# Proteome of nitroxoline-resistant Escherichia coli ATCC 25922 mutants and their parent strain at early stationary phase [1-218 of 437]

Nitroxoline is an 8-hydroxyquinoline antibiotic used for uncomplicated urinary tract infections; it is thought to act partly by chelating metal ions. Resistant mutants of E. coli ATCC 25922 were evolved over ten days in broth with slowly rising sub-inhibitory nitroxoline. They were then grown to early stationary phase and compared with the parent strain. Both mutants carry changes in emrR (mprA), the repressor of the EmrAB multidrug efflux pump. M1 also has a mutation in envZ, the sensor kinase that controls the OmpF and OmpC porins, whereas M7 keeps wild-type envZ.

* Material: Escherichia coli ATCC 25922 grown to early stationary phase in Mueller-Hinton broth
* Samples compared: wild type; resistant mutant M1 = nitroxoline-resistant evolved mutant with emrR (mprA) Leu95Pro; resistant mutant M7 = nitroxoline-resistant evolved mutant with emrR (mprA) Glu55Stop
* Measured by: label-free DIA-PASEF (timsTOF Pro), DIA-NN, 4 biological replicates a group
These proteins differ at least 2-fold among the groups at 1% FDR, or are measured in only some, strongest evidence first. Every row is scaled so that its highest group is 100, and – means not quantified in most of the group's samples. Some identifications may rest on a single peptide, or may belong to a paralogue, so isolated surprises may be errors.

| symbol | protein | wild type | resistant mutant M1 | resistant mutant M7 |
| --- | --- | --- | --- | --- |
| malE | Maltose/maltodextrin-binding periplasmic protein | 100 | <1 | 13 |
| ompF | Outer membrane porin F | 100 | <1 | 88 |
| cstA | Peptide transporter CstA | 100 | 1 | 12 |
| malM | Maltose operon periplasmic protein | 100 | 2 | 12 |
| lamB | Maltoporin | 100 | 1 | 12 |
| emrA | Multidrug export protein EmrA | 6 | 100 | 80 |
| gadB | Glutamate decarboxylase beta | 5 | 100 | 10 |
| flu | Antigen 43 | 6 | 33 | 100 |
| cheY | Chemotaxis protein CheY | 41 | 2 | 100 |
| gadC | Glutamate/gamma-aminobutyrate antiporter | 4 | 100 | 7 |
| sgcX | Putative aminopeptidase SgcX | 4 | 100 | 82 |
| emrB | Multidrug export protein EmrB | 5 | 100 | 55 |
| yecD | Isochorismatase family protein YecD | 12 | 100 | 9 |
| malP | Maltodextrin phosphorylase | 100 | 13 | 16 |
| gadA | Glutamate decarboxylase alpha | 8 | 100 | 14 |
| yqjH | NADPH-dependent ferric-chelate reductase | 13 | 12 | 100 |
| acs | Acetyl-coenzyme A synthetase | 100 | 11 | 11 |
| fepA | Ferrienterobactin receptor | 100 | 10 | 38 |
| ybcY | Putative uncharacterized protein YbcY | 9 | 92 | 100 |
| yhbW | Luciferase-like monooxygenase | 9 | 98 | 100 |
| xylF | D-xylose-binding periplasmic protein | 100 | 5 | 9 |
| ulaG | Probable L-ascorbate-6-phosphate lactonase UlaG | 7 | 100 | 7 |
| ftnB | Bacterial non-heme ferritin-like protein | 8 | 100 | – |
| hdhA | 7alpha-hydroxysteroid dehydrogenase | 14 | 100 | 18 |
| mtr | Tryptophan-specific transport protein | 100 | 13 | 7 |
| yiaD | Probable lipoprotein YiaD | 17 | 100 | 16 |
| nfsA | Oxygen-insensitive NADPH nitroreductase | 14 | 100 | 71 |
| tnaA | Tryptophanase | 100 | 17 | 12 |
| gltI | Glutamate/aspartate import solute-binding protein | 100 | 17 | 20 |
| yeiR | Zinc chaperone YeiR | 15 | 100 | 80 |
| gltJ | Glutamate/aspartate import permease protein GltJ | 100 | 12 | 17 |
| glcG | Protein GlcG | 100 | 13 | 25 |
| gatZ | D-tagatose-1,6-bisphosphate aldolase subunit GatZ | 100 | 9 | 20 |
| sad | Succinate semialdehyde dehydrogenase [NAD(P)+] Sad | 28 | 100 | 12 |
| leuB | 3-isopropylmalate dehydrogenase | 13 | 14 | 100 |
| sbmA | Peptide antibiotic transporter SbmA | 11 | 100 | 11 |
| degP | Periplasmic serine endoprotease DegP | 28 | 100 | 18 |
| ydbK | Probable pyruvate-flavodoxin oxidoreductase | 20 | 100 | 40 |
| gudD | Glucarate dehydratase | 28 | 100 | 18 |
| ydeN | Uncharacterized sulfatase YdeN | 100 | 20 | 59 |
| lasT | Uncharacterized tRNA/rRNA methyltransferase LasT | 15 | 100 | 17 |
| leuC | 3-isopropylmalate dehydratase large subunit | 13 | 18 | 100 |
| flgM | Negative regulator of flagellin synthesis | 49 | 11 | 100 |
| hdeB | Acid stress chaperone HdeB | 11 | 100 | 12 |
| malK | Maltose/maltodextrin import ATP-binding protein MalK | 100 | – | 14 |
| trpE | Anthranilate synthase component 1 | 100 | 10 | 18 |
| deaD | ATP-dependent RNA helicase DeaD | 16 | 100 | 22 |
| putA | Bifunctional protein PutA | 100 | 26 | 18 |
| marR | Multiple antibiotic resistance protein MarR | 8 | 17 | 100 |
| preA | NAD-dependent dihydropyrimidine dehydrogenase subunit PreA | 19 | 100 | 17 |
| hisJ | Histidine-binding periplasmic protein | 100 | 18 | 66 |
| sdaB | L-serine dehydratase 2 | 18 | 25 | 100 |
| fliD | Flagellar hook-associated protein 2 | 10 | – | 100 |
| gltK | Glutamate/aspartate import permease protein GltK | 100 | 13 | 18 |
| speC | Constitutive ornithine decarboxylase | 21 | 21 | 100 |
| leuA | 2-isopropylmalate synthase | 12 | 15 | 100 |
| lldD | L-lactate dehydrogenase | 100 | 21 | 19 |
| mdaB | NADPH:quinone oxidoreductase MdaB | 25 | 100 | 92 |
| glcB | Malate synthase G | 100 | 18 | 27 |
| trpGD | Bifunctional protein TrpGD | 100 | 10 | 12 |
| malQ | 4-alpha-glucanotransferase | 100 | 24 | 25 |
| malF | Maltose/maltodextrin transport system permease protein MalF | 100 | – | 10 |
| gudX | Glucarate dehydratase-related protein | 27 | 100 | 14 |
| thrA | Bifunctional aspartokinase/homoserine dehydrogenase 1 | 65 | 25 | 100 |
| ybaL | Putative cation/proton antiporter YbaL | 28 | 20 | 100 |
| trpC | Tryptophan biosynthesis protein TrpCF | 100 | 22 | 18 |
| caiD | Carnitinyl-CoA dehydratase | 100 | 68 | 18 |
| yhiI | Uncharacterized protein YhiI | 100 | 34 | 24 |
| cycA | D-serine/D-alanine/glycine transporter | 100 | 17 | 23 |
| preT | NAD-dependent dihydropyrimidine dehydrogenase subunit PreT | 16 | 100 | 17 |
| glcD | Glycolate oxidase subunit GlcD | 100 | 18 | 21 |
| speF | Inducible ornithine decarboxylase | 100 | 27 | 12 |
| hemB | Delta-aminolevulinic acid dehydratase | 25 | 100 | 68 |
| trpA | Tryptophan synthase alpha chain | 100 | 34 | 23 |
| dppA | Dipeptide-binding protein | 100 | 22 | 19 |
| btuB | Vitamin B12 transporter BtuB | 89 | 26 | 100 |
| cheW | Chemotaxis protein CheW | 31 | – | 100 |
| thrC | Threonine synthase | 55 | 28 | 100 |
| agp | Glucose-1-phosphatase | 100 | 28 | 33 |
| nfsB | Oxygen-insensitive NAD(P)H nitroreductase | 22 | 100 | 55 |
| rimK | Ribosomal protein bS6--L-glutamate ligase | 19 | 100 | 45 |
| smf | Protein Smf | 100 | – | 5 |
| glcE | Glycolate oxidase subunit GlcE | 100 | 19 | 26 |
| pabB | Aminodeoxychorismate synthase component 1 | 100 | 25 | 75 |
| putP | Sodium/proline symporter | 100 | 16 | 34 |
| dctA | Aerobic C4-dicarboxylate transport protein | 100 | 25 | 33 |
| cyoA | Cytochrome bo(3) ubiquinol oxidase subunit 2 | 100 | 26 | 39 |
| yoeA | Protein YoeA | 100 | 17 | 17 |
| trpB | Tryptophan synthase beta chain | 100 | 28 | 24 |
| hspQ | Heat shock protein HspQ | 28 | 100 | 28 |
| dadA | D-amino acid dehydrogenase | 100 | 30 | 30 |
| panZ | PanD regulatory factor | 27 | 100 | 32 |
| fucO | Lactaldehyde reductase | 100 | 73 | 30 |
| sdiA | Regulatory protein SdiA | 19 | 100 | 56 |
| iraP | Anti-adapter protein IraP | 100 | 40 | 17 |
| dadX | Alanine racemase, catabolic | 100 | 33 | 28 |
| cyoB | Cytochrome bo(3) ubiquinol oxidase subunit 1 | 100 | 27 | 36 |
| yadG | Uncharacterized ABC transporter ATP-binding protein YadG | 32 | 100 | 84 |
| aphA | Class B acid phosphatase | 100 | 44 | 28 |
| gshB | Glutathione synthetase | 30 | 100 | 71 |
| fumA | Fumarate hydratase class I, aerobic | 100 | 32 | 59 |
| ycbB | Probable L,D-transpeptidase YcbB | 27 | 100 | 26 |
| ompX | Outer membrane protein X | 33 | 100 | 38 |
| cheA | Chemotaxis protein CheA | 25 | 21 | 100 |
| sucD | Succinate--CoA ligase [ADP-forming] subunit alpha | 100 | 30 | 40 |
| slyA | Transcriptional regulator SlyA | 95 | 35 | 100 |
| polA | DNA polymerase I | 36 | 44 | 100 |
| oppA | Periplasmic oligopeptide-binding protein OppA | 100 | 37 | 37 |
| yecE | UPF0759 protein YecE | 23 | 100 | 18 |
| lldP | L-lactate permease | 100 | – | 16 |
| ompT | Protease 7 | 100 | 19 | 37 |
| fliN | Flagellar motor switch protein FliN | 32 | – | 100 |
| ccp | Cytochrome c peroxidase Ccp | 100 | 28 | 35 |
| sucC | Succinate--CoA ligase [ADP-forming] subunit beta | 100 | 34 | 40 |
| greB | Transcription elongation factor GreB | 32 | 100 | 29 |
| ompC | Outer membrane porin C | 29 | 100 | 62 |
| rlhA | 23S rRNA 5-hydroxycytidine C2501 synthase | 26 | 100 | 70 |
| flgI | Flagellar P-ring protein | 27 | – | 100 |
| sppA | Protease 4 | 38 | 100 | 33 |
| fumC | Fumarate hydratase class II | 55 | 100 | 32 |
| entF | Enterobactin synthase component F | 100 | 26 | 42 |
| ftnA | Bacterial non-heme ferritin | 100 | 37 | 43 |
| erpA | Iron-sulfur cluster insertion protein ErpA | 33 | 100 | 36 |
| lrhA | Probable HTH-type transcriptional regulator LrhA | 100 | 19 | 34 |
| yibT | Uncharacterized protein YibT | 58 | 100 | 27 |
| fadL | Long-chain fatty acid transport protein | 91 | 25 | 100 |
| ydiH | Uncharacterized protein YdiH | 29 | 100 | 79 |
| rbsB | Ribose import binding protein RbsB | 100 | 44 | 40 |
| ubiX | Flavin prenyltransferase UbiX | 29 | 35 | 100 |
| flgL | Flagellar hook-associated protein 3 | 23 | – | 100 |
| fliF | Flagellar M-ring protein | 30 | – | 100 |
| artI | Putative ABC transporter arginine-binding protein 2 | 54 | 32 | 100 |
| ybhB | UPF0098 protein YbhB | 23 | 100 | 27 |
| tolC | Outer membrane protein TolC | 41 | 100 | 96 |
| treB | PTS system trehalose-specific EIIBC component | 100 | 27 | 40 |
| phoH | Protein PhoH | 22 | 22 | 100 |
| ybhK | Putative gluconeogenesis factor | 34 | 39 | 100 |
| agaB | N-acetylgalactosamine-specific phosphotransferase enzyme IIB component 1 | 51 | 28 | 100 |
| thrB | Homoserine kinase | 71 | 30 | 100 |
| yraQ | UPF0718 protein YraQ | 17 | 35 | 100 |
| tsr | Methyl-accepting chemotaxis protein I | 29 | – | 100 |
| fliM | Flagellar motor switch protein FliM | 31 | – | 100 |
| mprA | Transcriptional repressor MprA | 100 | 26 | – |
| ulaD | 3-keto-L-gulonate-6-phosphate decarboxylase UlaD | 28 | 100 | 29 |
| rpoS | RNA polymerase sigma factor RpoS | 30 | 100 | 32 |
| pyrE | Orotate phosphoribosyltransferase | 100 | 68 | 34 |
| yjjU | Uncharacterized protein YjjU | 28 | 100 | 63 |
| idi | Isopentenyl-diphosphate Delta-isomerase | 14 | 100 | 51 |
| gltL | Glutamate/aspartate import ATP-binding protein GltL | 100 | 29 | 37 |
| sucB | Dihydrolipoyllysine-residue succinyltransferase component of 2-oxoglutarate dehydrogenase complex | 100 | 35 | 54 |
| recA | Protein RecA | 44 | 43 | 100 |
| maeB | NADP-dependent malic enzyme | 100 | 44 | 43 |
| sucA | 2-oxoglutarate dehydrogenase E1 component | 100 | 37 | 61 |
| cheZ | Protein phosphatase CheZ | 35 | – | 100 |
| thiH | 2-iminoacetate synthase | 21 | 100 | 42 |
| sufC | Probable ATP-dependent transporter SufC | 100 | 68 | 34 |
| dcuC | Anaerobic C4-dicarboxylate transporter DcuC | 71 | 32 | 100 |
| dgcJ | Probable diguanylate cyclase DgcJ | 40 | 100 | 27 |
| edd | Phosphogluconate dehydratase | 35 | 100 | 40 |
| metE | 5-methyltetrahydropteroyltriglutamate--homocysteine methyltransferase | 53 | 100 | 32 |
| mscS | Small-conductance mechanosensitive channel | 42 | 68 | 100 |
| ybjN | Uncharacterized protein YbjN | 25 | 100 | 37 |
| uacR | Putative uric acid sigma-54-dependent transcriptional regulator UacR | 100 | 33 | 27 |
| nrfA | Cytochrome c-552 | 45 | 28 | 100 |
| vsr | DNA mismatch endonuclease Vsr | 27 | 100 | 45 |
| ytfQ | Galactofuranose-binding protein YtfQ | 100 | 23 | 22 |
| maeA | NAD-dependent malic enzyme | 100 | 59 | 41 |
| cheB | Protein-glutamate methylesterase/protein-glutamine glutaminase | 34 | – | 100 |
| sxy | Protein Sxy | 100 | 72 | 21 |
| pncC | Nicotinamide-nucleotide amidohydrolase PncC | 41 | 43 | 100 |
| gcvH | Glycine cleavage system H protein | 22 | 68 | 100 |
| acrB | Multidrug efflux pump subunit AcrB | 43 | 100 | 66 |
| fpr | Flavodoxin/ferredoxin--NADP reductase | 43 | 100 | 39 |
| ynfE | Putative dimethyl sulfoxide reductase chain YnfE | 63 | 100 | 36 |
| osmC | Peroxiredoxin OsmC | 24 | 83 | 100 |
| yafV | Omega-amidase YafV | 26 | 100 | 44 |
| yfaZ | Outer membrane protein YfaZ | 44 | 100 | 20 |
| lrp | Leucine-responsive regulatory protein | 100 | 42 | 45 |
| chrR | Quinone reductase | 40 | 100 | 40 |
| uspG | Universal stress protein UP12 | 65 | 100 | 40 |
| pspA | Phage shock protein A | 43 | 56 | 100 |
| mdoD | Glucans biosynthesis protein D | 56 | 43 | 100 |
| yncE | Uncharacterized protein YncE | 100 | 40 | 33 |
| apt | Adenine phosphoribosyltransferase | 39 | 63 | 100 |
| fucI | L-fucose isomerase | 100 | 38 | 75 |
| tar | Methyl-accepting chemotaxis protein II | 36 | – | 100 |
| yeaY | Uncharacterized lipoprotein YeaY | 100 | 77 | 40 |
| endA | Endonuclease-1 | 26 | 39 | 100 |
| uspF | Universal stress protein F | 100 | 80 | 46 |
| ulaB | Ascorbate-specific PTS system EIIB component | 38 | 100 | 26 |
| amiC | N-acetylmuramoyl-L-alanine amidase AmiC | 41 | 100 | 72 |
| rcnB | Nickel/cobalt homeostasis protein RcnB | 25 | 100 | 25 |
| pqqU | Pyrroloquinoline quinone transporter | 28 | 94 | 100 |
| ribB | 3,4-dihydroxy-2-butanone 4-phosphate synthase | 45 | 100 | 95 |
| dcyD | D-cysteine desulfhydrase | 60 | 100 | 41 |
| tcyJ | L-cystine-binding protein TcyJ | 100 | 50 | 44 |
| rsfS | Ribosomal silencing factor RsfS | 31 | 100 | 49 |
| fhuF | Ferric siderophore reductase | 25 | 100 | 28 |
| add | Adenosine deaminase | 42 | 66 | 100 |
| mglA | Galactose/methyl galactoside import ATP-binding protein MglA | 100 | 38 | 63 |
| yobB | Uncharacterized protein YobB | 36 | 100 | 41 |
| sdaC | Serine transporter SdaC | 56 | 34 | 100 |
| zwf | Glucose-6-phosphate 1-dehydrogenase | 48 | 100 | 60 |
| mutH | DNA mismatch repair protein MutH | 40 | 37 | 100 |
| rbbA | Ribosome-associated ATPase | 100 | 40 | 31 |
| caiA | Crotonobetainyl-CoA reductase | 47 | 100 | 33 |
| araF | L-arabinose-binding periplasmic protein | 100 | 33 | 32 |
| fkpA | FKBP-type peptidyl-prolyl cis-trans isomerase FkpA | 61 | 100 | 46 |
| ymgG | UPF0757 protein YmgG | 100 | 19 | 65 |
| aldA | Lactaldehyde dehydrogenase | 100 | 52 | 38 |
| ilvM | Acetolactate synthase isozyme 2 small subunit | 26 | 43 | 100 |
| mtlR | Mannitol operon repressor | 100 | 17 | 74 |
| apbE | FAD:protein FMN transferase | 34 | 57 | 100 |
| wrbA | NAD(P)H dehydrogenase (quinone) | 84 | 100 | 40 |
| ptsH | Phosphocarrier protein HPr | 42 | 83 | 100 |
| clcA | H(+)/Cl(-) exchange transporter ClcA | 54 | 100 | 33 |
| fsr | Fosmidomycin resistance protein | 16 | 100 | 33 |
| atoC | Regulatory protein AtoC | 100 | 44 | 77 |

Both mutants show much higher levels of the EmrA and EmrB efflux proteins than the parent, and much lower levels of the maltose system (MalE, MalM, MalP and the LamB maltoporin). The outer membrane porin OmpF drops sharply only in M1, in line with its envZ mutation, and M1 alone raises the glutamate-dependent acid-resistance proteins GadA, GadB and GadC. Because these are evolved clones that carry several mutations, the differences cannot be assigned to any single gene.